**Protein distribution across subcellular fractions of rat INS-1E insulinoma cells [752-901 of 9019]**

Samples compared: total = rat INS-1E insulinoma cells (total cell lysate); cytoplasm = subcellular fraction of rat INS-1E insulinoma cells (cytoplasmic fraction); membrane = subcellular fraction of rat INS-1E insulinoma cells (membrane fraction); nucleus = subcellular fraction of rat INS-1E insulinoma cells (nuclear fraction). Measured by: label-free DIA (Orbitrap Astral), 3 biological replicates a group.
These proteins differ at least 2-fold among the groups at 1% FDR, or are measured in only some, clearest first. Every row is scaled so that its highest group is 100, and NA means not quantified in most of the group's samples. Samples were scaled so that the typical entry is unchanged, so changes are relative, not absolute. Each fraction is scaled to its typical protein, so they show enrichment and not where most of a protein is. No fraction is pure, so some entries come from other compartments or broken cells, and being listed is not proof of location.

  Protein phosphatase 1G (Ppm1g)  total = 56, cytoplasm = 100, membrane = 3, nucleus = 3
  Serine hydrolase RBBP9 (Rbbp9)  total = 39, cytoplasm = 100, membrane = <1, nucleus = 1
  RNA-binding protein 4B (Rbm4b)  total = 11, cytoplasm = 2, membrane = 4, nucleus = 100
  Peroxisomal 2,4-dienoyl-CoA reductase [(3E)-enoyl-CoA-producing] (Decr2)  total = 37, cytoplasm = 1, membrane = 100, nucleus = 14
  eEF1A lysine and N-terminal methyltransferase (Mettl13)  total = 30, cytoplasm = 100, membrane = 3, nucleus = 2
  Poly [ADP-ribose] polymerase 1 (Parp1)  total = 27, cytoplasm = 1, membrane = 100, nucleus = 10
  Geranylgeranyl transferase type-1 subunit beta (Pggt1b)  total = 32, cytoplasm = 100, membrane = 1, nucleus = NA
  Protein farnesyltransferase/geranylgeranyltransferase type-1 subunit alpha (Fnta)  total = 41, cytoplasm = 100, membrane = 1, nucleus = 2
  SWI/SNF related, matrix associated, actin dependent regulator of chromatin, subfamily d, member 1 (Smarcd1)  total = 14, cytoplasm = <1, membrane = 19, nucleus = 100
  Actin-related protein 2/3 complex subunit 5 (Arpc5)  total = 26, cytoplasm = 100, membrane = 2, nucleus = 19
  WD repeat domain 33 (Wdr33)  total = 8, cytoplasm = 1, membrane = 5, nucleus = 100
  Calcium-transporting ATPase (Atp2b1)  total = 31, cytoplasm = 2, membrane = 43, nucleus = 100
  5-hydroxymethyl-dUMP N-hydrolase (Dnph1)  total = 32, cytoplasm = 100, membrane = 1, nucleus = NA
  Arginine--tRNA ligase, cytoplasmic (Rars1)  total = 26, cytoplasm = 100, membrane = 8, nucleus = 2
  Histone H1.0 (H1-0)  total = 28, cytoplasm = <1, membrane = 6, nucleus = 100
  Sorting nexin-5 (Snx5)  total = 34, cytoplasm = 100, membrane = 3, nucleus = 3
  D-aminoacyl-tRNA deacylase (Dtd1)  total = 41, cytoplasm = 100, membrane = 13, nucleus = 2
  Actin nucleation-promoting factor WASL (Wasl)  total = 30, cytoplasm = 100, membrane = 2, nucleus = 3
  Myosin VA (Myo5a)  total = 4, cytoplasm = 100, membrane = 2, nucleus = 24
  Ubiquitin-conjugating enzyme E2 Z (Ube2z)  total = 50, cytoplasm = 100, membrane = 2, nucleus = 3
  BOS complex subunit NCLN (Ncln)  total = 38, cytoplasm = 2, membrane = 100, nucleus = 33
  Actin-related protein 3 (Actr3)  total = 26, cytoplasm = 100, membrane = 3, nucleus = 51
  rRNA 2'-O-methyltransferase fibrillarin (Fbl)  total = 11, cytoplasm = 2, membrane = 32, nucleus = 100
  26S proteasome non-ATPase regulatory subunit 5 (Psmd5)  total = 36, cytoplasm = 100, membrane = 5, nucleus = 3
  A-kinase anchoring protein 8 like (Akap8l)  total = 8, cytoplasm = 3, membrane = 3, nucleus = 100
  Myotubularin related protein 7 (Mtmr7)  total = 35, cytoplasm = 100, membrane = 3, nucleus = 3
  Ribosomal RNA processing 1 (Rrp1)  total = 8, cytoplasm = 2, membrane = 10, nucleus = 100
  Signal peptidase complex subunit 2 (Spcs2)  total = 37, cytoplasm = 1, membrane = 100, nucleus = 19
  TBC1 domain family member 13 (Tbc1d13)  total = 43, cytoplasm = 100, membrane = 3, nucleus = 2
  Golgi apparatus protein 1 (Glg1)  total = 40, cytoplasm = 2, membrane = 100, nucleus = 21
  Sodium/potassium-transporting ATPase subunit alpha-1 (Atp1a1)  total = 28, cytoplasm = 2, membrane = 38, nucleus = 100
  Protein phosphatase 1 regulatory subunit 21 (Ppp1r21)  total = 29, cytoplasm = 100, membrane = 5, nucleus = 3
  CLK4-associating serine/arginine rich protein (Clasrp)  total = 4, cytoplasm = NA, membrane = 1, nucleus = 100
  Proline-, glutamic acid- and leucine-rich protein 1 (Pelp1)  total = 13, cytoplasm = 2, membrane = 16, nucleus = 100
  E3 ubiquitin-protein ligase (Nedd4)  total = 35, cytoplasm = 100, membrane = 3, nucleus = 5
  Spectrin beta chain (Sptbn1)  total = 11, cytoplasm = 17, membrane = 3, nucleus = 100
  tRNA (guanine-N(7)-)-methyltransferase (Mettl1)  total = 40, cytoplasm = 100, membrane = 3, nucleus = 2
  Protein phosphatase 6, regulatory subunit 3 (Ppp6r3)  total = 33, cytoplasm = 100, membrane = 3, nucleus = 5
  StAR-related lipid transfer protein 5 (Stard5)  total = 20, cytoplasm = 100, membrane = <1, nucleus = 2
  Protein disulfide isomerase Creld1 (Creld1)  total = 40, cytoplasm = 1, membrane = 100, nucleus = 25
  RNA binding motif protein 6 (Rbm6)  total = 6, cytoplasm = NA, membrane = 2, nucleus = 100
  Solute carrier family 25 member 3 (Slc25a3)  total = 40, cytoplasm = <1, membrane = 100, nucleus = 19
  Protein O-GlcNAcase (Oga)  total = 38, cytoplasm = 100, membrane = 3, nucleus = 5
  NEDD8-activating enzyme E1 regulatory subunit (Nae1)  total = 38, cytoplasm = 100, membrane = 2, nucleus = 2
  Cilia- and flagella-associated protein 418 (Cfap418)  total = 37, cytoplasm = 100, membrane = <1, nucleus = NA
  Isochorismatase domain-containing protein 1 (Isoc1)  total = 34, cytoplasm = 100, membrane = 3, nucleus = 3
  Glutathione S-transferase theta-2 (Gstt2)  total = 39, cytoplasm = 100, membrane = 1, nucleus = 1
  Long-chain-fatty-acid--CoA ligase 4 (Acsl4)  total = 38, cytoplasm = 2, membrane = 100, nucleus = 16
  Peptidyl-prolyl cis-trans isomerase (Pin1)  total = 26, cytoplasm = 100, membrane = 5, nucleus = 3
  Probable ATP-dependent RNA helicase DDX56 (Ddx56)  total = 8, cytoplasm = 2, membrane = 10, nucleus = 100
  Peter pan homolog (Ppan)  total = 12, cytoplasm = 2, membrane = 8, nucleus = 100
  Death-associated protein kinase 1 (Dapk1)  total = 5, cytoplasm = 2, membrane = 2, nucleus = 100
  Adducin 2 (Add2)  total = 11, cytoplasm = 15, membrane = 2, nucleus = 100
  Polyhomeotic homolog 2 (Phc2)  total = 18, cytoplasm = 2, membrane = 35, nucleus = 100
  CYFIP related Rac1 interactor B (Cyrib)  total = 39, cytoplasm = 100, membrane = 4, nucleus = 2
  Leucine rich repeat containing 40 (Lrrc40)  total = 31, cytoplasm = 100, membrane = 3, nucleus = 5
  Glia maturation factor beta (Gmfb)  total = 28, cytoplasm = 100, membrane = 1, nucleus = 10
  Dihydrolipoyllysine-residue acetyltransferase component of pyruvate dehydrogenase complex, mitochondrial (Dlat)  total = 38, cytoplasm = 1, membrane = 100, nucleus = 18
  von Hippel-Lindau disease tumor suppressor (Vhl)  total = 21, cytoplasm = 100, membrane = 2, nucleus = NA
  Protein AATF (Aatf)  total = 13, cytoplasm = 3, membrane = 13, nucleus = 100
  Signal transducer and activator of transcription 3 (Stat3)  total = 40, cytoplasm = 100, membrane = 2, nucleus = 4
  Large neutral amino acids transporter small subunit 1 (Slc7a5)  total = 41, cytoplasm = 1, membrane = 47, nucleus = 100
  YTH domain-containing protein 1 (Ythdc1)  total = 9, cytoplasm = 2, membrane = 5, nucleus = 100
  C-1-tetrahydrofolate synthase, cytoplasmic (Mthfd1)  total = 31, cytoplasm = 100, membrane = 13, nucleus = 2
  Carboxypeptidase N catalytic chain (Cpn1)  total = 27, cytoplasm = 2, membrane = 43, nucleus = 100
  Glycerol-3-phosphate dehydrogenase (Gpd1l)  total = 29, cytoplasm = 100, membrane = 6, nucleus = 2
  Calcium voltage-gated channel auxiliary subunit alpha2delta 1 (Cacna2d1)  total = 12, cytoplasm = 2, membrane = 9, nucleus = 100
  Acylphosphatase-2 (Acyp2)  total = 35, cytoplasm = 100, membrane = 6, nucleus = 1
  Glutathione S-transferase LANCL1 (Lancl1)  total = 35, cytoplasm = 100, membrane = 4, nucleus = 3
  Atlastin GTPase 3 (Atl3)  total = 35, cytoplasm = 2, membrane = 100, nucleus = 15
  Double PHD fingers 2 (Dpf2)  total = 15, cytoplasm = 2, membrane = 19, nucleus = 100
  Electron transfer flavoprotein subunit alpha, mitochondrial (Etfa)  total = 46, cytoplasm = <1, membrane = 100, nucleus = 14
  Coiled-coil domain-containing protein 72 (AC139642.2)  total = 39, cytoplasm = 100, membrane = 4, nucleus = 1
  Phosphodiesterase (Pde1c)  total = 24, cytoplasm = 100, membrane = 2, nucleus = 2
  Isovaleryl-CoA dehydrogenase, mitochondrial (Ivd)  total = 38, cytoplasm = 1, membrane = 100, nucleus = 15
  Methylosome subunit pICln (Clns1a)  total = 19, cytoplasm = 100, membrane = 1, nucleus = 2
  Transmembrane emp24 domain-containing protein 10 (Tmed10)  total = 40, cytoplasm = 1, membrane = 100, nucleus = 38
  Enoyl-CoA delta isomerase 2 (Eci2)  total = 54, cytoplasm = 2, membrane = 100, nucleus = 17
  Ubiquitin-conjugating enzyme E2 D3 (Ube2d3)  total = 33, cytoplasm = 100, membrane = 3, nucleus = 2
  proton-translocating NAD(P)(+) transhydrogenase (Nnt)  total = 42, cytoplasm = <1, membrane = 100, nucleus = 28
  Acetyl-CoA acyltransferase 2 (Acaa2)  total = 33, cytoplasm = 1, membrane = 100, nucleus = 12
  Plastin 1 (Pls1)  total = 33, cytoplasm = 100, membrane = 2, nucleus = 28
  Leucine--tRNA ligase, cytoplasmic (Lars1)  total = 31, cytoplasm = 100, membrane = 8, nucleus = 3
  Similar to chromosome 2 open reading frame 76 (C13h2orf76)  total = 37, cytoplasm = 100, membrane = 1, nucleus = NA
  Follistatin-like 4 (Fstl4)  total = 24, cytoplasm = 3, membrane = 33, nucleus = 100
  Splicing factor, suppressor of white-apricot homolog (Sfswap)  total = 13, cytoplasm = 3, membrane = 23, nucleus = 100
  ELAV-like protein 1 (Elavl1)  total = 10, cytoplasm = 2, membrane = 7, nucleus = 100
  Probable ATP-dependent RNA helicase DDX49 (Ddx49)  total = 12, cytoplasm = 2, membrane = 19, nucleus = 100
  Tropomodulin-2 (Tmod2)  total = 12, cytoplasm = 15, membrane = 3, nucleus = 100
  Annexin (Anxa6)  total = 34, cytoplasm = 100, membrane = 2, nucleus = 2
  N-acetylgalactosamine kinase (Galk2)  total = 26, cytoplasm = 100, membrane = 1, nucleus = 1
  MICOS complex subunit MIC13 (Micos13)  total = 36, cytoplasm = 1, membrane = 100, nucleus = 99
  Rap1 GTPase-GDP dissociation stimulator 1 (Rap1gds1)  total = 32, cytoplasm = 100, membrane = 2, nucleus = 3
  Brefeldin A-inhibited guanine nucleotide-exchange protein 1 (Arfgef1)  total = 30, cytoplasm = 100, membrane = 4, nucleus = 3
  Centromere protein V (Cenpv)  total = 3, cytoplasm = NA, membrane = 2, nucleus = 100
  Glycogen debranching enzyme (Agl)  total = 32, cytoplasm = 100, membrane = 2, nucleus = 3
  Heat shock 70 kDa protein 13 (Hspa13)  total = 51, cytoplasm = 1, membrane = 100, nucleus = 80
  Thioredoxin (Txn)  total = 23, cytoplasm = 100, membrane = 1, nucleus = 1
  Protein phosphatase 1A (Ppm1a)  total = 32, cytoplasm = 100, membrane = 2, nucleus = 3
  non-specific serine/threonine protein kinase (Tp53rkb)  total = 27, cytoplasm = 100, membrane = 4, nucleus = 2
  Protein SON (Son)  total = 19, cytoplasm = 2, membrane = 7, nucleus = 100
  STE20/SPS1-related proline-alanine-rich protein kinase (Stk39)  total = 30, cytoplasm = 100, membrane = 2, nucleus = 3
  28S rRNA (uridine-N(3))-methyltransferase (Spout1)  total = 14, cytoplasm = 2, membrane = 19, nucleus = 100
  Dihydrolipoyl dehydrogenase, mitochondrial (Dld)  total = 61, cytoplasm = 2, membrane = 100, nucleus = 55
  Shootin-1 (Shtn1)  total = 26, cytoplasm = 100, membrane = 6, nucleus = 3
  NADH dehydrogenase [ubiquinone] 1 alpha subcomplex subunit 13 (Ndufa13)  total = 31, cytoplasm = <1, membrane = 40, nucleus = 100
  Calcyclin-binding protein (Cacybp)  total = 30, cytoplasm = 100, membrane = 4, nucleus = 1
  PAX3 and PAX7 binding protein 1 (Paxbp1)  total = 7, cytoplasm = NA, membrane = 2, nucleus = 100
  RNA exonuclease 4 (Rexo4)  total = 11, cytoplasm = 2, membrane = 16, nucleus = 100
  Tight junction protein ZO-1 (Tjp1)  total = 7, cytoplasm = 4, membrane = 3, nucleus = 100
  Protein YIF1 (Yif1b)  total = 36, cytoplasm = 1, membrane = 100, nucleus = 40
  THO complex subunit 2 (Thoc2)  total = 26, cytoplasm = 3, membrane = 100, nucleus = 35
  Alpha-actinin-4 (Actn4)  total = 11, cytoplasm = 18, membrane = 2, nucleus = 100
  CTP synthase 2 (Ctps2)  total = 34, cytoplasm = 100, membrane = 5, nucleus = 3
  Ornithine aminotransferase, mitochondrial (Oat)  total = 57, cytoplasm = 1, membrane = 100, nucleus = 22
  G-protein-signaling modulator 1 (Gpsm1)  total = 33, cytoplasm = 100, membrane = 3, nucleus = 10
  Heat shock protein HSP 90-alpha (Hsp90aa1)  total = 38, cytoplasm = 100, membrane = 3, nucleus = 3
  DnaJ homolog subfamily B member 11 (Dnajb11)  total = 53, cytoplasm = 1, membrane = 95, nucleus = 100
  Polybromo 1 (Pbrm1)  total = 20, cytoplasm = 2, membrane = 29, nucleus = 100
  Microtubule-associated protein RP/EB family member 2 (Mapre2)  total = 24, cytoplasm = 100, membrane = 3, nucleus = 4
  Methylcrotonoyl-CoA carboxylase beta chain, mitochondrial (Mccc2)  total = 41, cytoplasm = 2, membrane = 100, nucleus = 30
  Nucleolar complex protein 4 homolog (Noc4l)  total = 15, cytoplasm = 3, membrane = 20, nucleus = 100
  Atlastin GTPase 2 (Atl2)  total = 38, cytoplasm = 3, membrane = 100, nucleus = 14
  Histone acetyltransferase type B catalytic subunit (Hat1)  total = 35, cytoplasm = 100, membrane = 3, nucleus = 3
  Translin-associated protein X (Tsnax)  total = 45, cytoplasm = 100, membrane = 5, nucleus = 3
  Multifunctional procollagen lysine hydroxylase and glycosyltransferase LH3 (Plod3)  total = 31, cytoplasm = 2, membrane = 46, nucleus = 100
  Contactin-1 (Cntn1)  total = 7, cytoplasm = 2, membrane = 4, nucleus = 100
  B-cell receptor-associated protein (Bcap31)  total = 64, cytoplasm = <1, membrane = 100, nucleus = 32
  Hypoxia inducible factor 1 subunit alpha inhibitor (Hif1an)  total = 31, cytoplasm = 100, membrane = 3, nucleus = 4
  Eukaryotic translation elongation factor 1 epsilon 1 (Eef1e1)  total = 32, cytoplasm = 100, membrane = 9, nucleus = 3
  mRNA export factor (Rae1)  total = 10, cytoplasm = 3, membrane = 2, nucleus = 100
  eIF5-mimic protein 2 (Bzw1)  total = 35, cytoplasm = 100, membrane = 11, nucleus = 3
  Glutathione S-transferase theta-1 (Gstt1)  total = 40, cytoplasm = 100, membrane = 1, nucleus = 1
  Tyrosine-protein phosphatase non-receptor type 1 (Ptpn1)  total = 37, cytoplasm = 2, membrane = 100, nucleus = 31
  Vacuolar protein-sorting-associated protein 25 (Vps25)  total = 26, cytoplasm = 100, membrane = 3, nucleus = 2
  RNA helicase (Ddx54)  total = 8, cytoplasm = NA, membrane = 2, nucleus = 100
  Sterol carrier protein 2 (Scp2)  total = 57, cytoplasm = 2, membrane = 100, nucleus = 15
  Pleckstrin homology domain containing A6 (Plekha6)  total = 8, cytoplasm = 3, membrane = 3, nucleus = 100
  Casein kinase I isoform gamma-3 (Csnk1g3)  total = 25, cytoplasm = 3, membrane = 47, nucleus = 100
  SWI/SNF related, matrix associated, actin dependent regulator of chromatin, subfamily a, member 1 (Smarca1)  total = 16, cytoplasm = 3, membrane = 16, nucleus = 100
  Inosine-5'-monophosphate dehydrogenase 2 (Impdh2)  total = 32, cytoplasm = 100, membrane = 3, nucleus = 4
  Actin-related protein 2/3 complex subunit 4 (Arpc4)  total = 23, cytoplasm = 100, membrane = 3, nucleus = 44
  Zc3hc1 protein (Zc3hc1)  total = 8, cytoplasm = 5, membrane = 3, nucleus = 100
  Elongation factor-like GTPase 1 (Efl1)  total = 30, cytoplasm = 100, membrane = 2, nucleus = 2
  Dihydrolipoyllysine-residue succinyltransferase component of 2-oxoglutarate dehydrogenase complex, mitochondrial (Dlst)  total = 35, cytoplasm = <1, membrane = 100, nucleus = 47
  Protein YIPF3 (Yipf3)  total = 36, cytoplasm = <1, membrane = 100, nucleus = 13
  Calmin (Clmn)  total = 17, cytoplasm = 3, membrane = 25, nucleus = 100
  Cellular inhibitor of PP2A (Cip2a)  total = 34, cytoplasm = 100, membrane = 2, nucleus = 5
  Exportin-T (Xpot)  total = 32, cytoplasm = 100, membrane = 2, nucleus = 3
  Long-chain specific acyl-CoA dehydrogenase, mitochondrial (Acadl)  total = 49, cytoplasm = 2, membrane = 100, nucleus = 30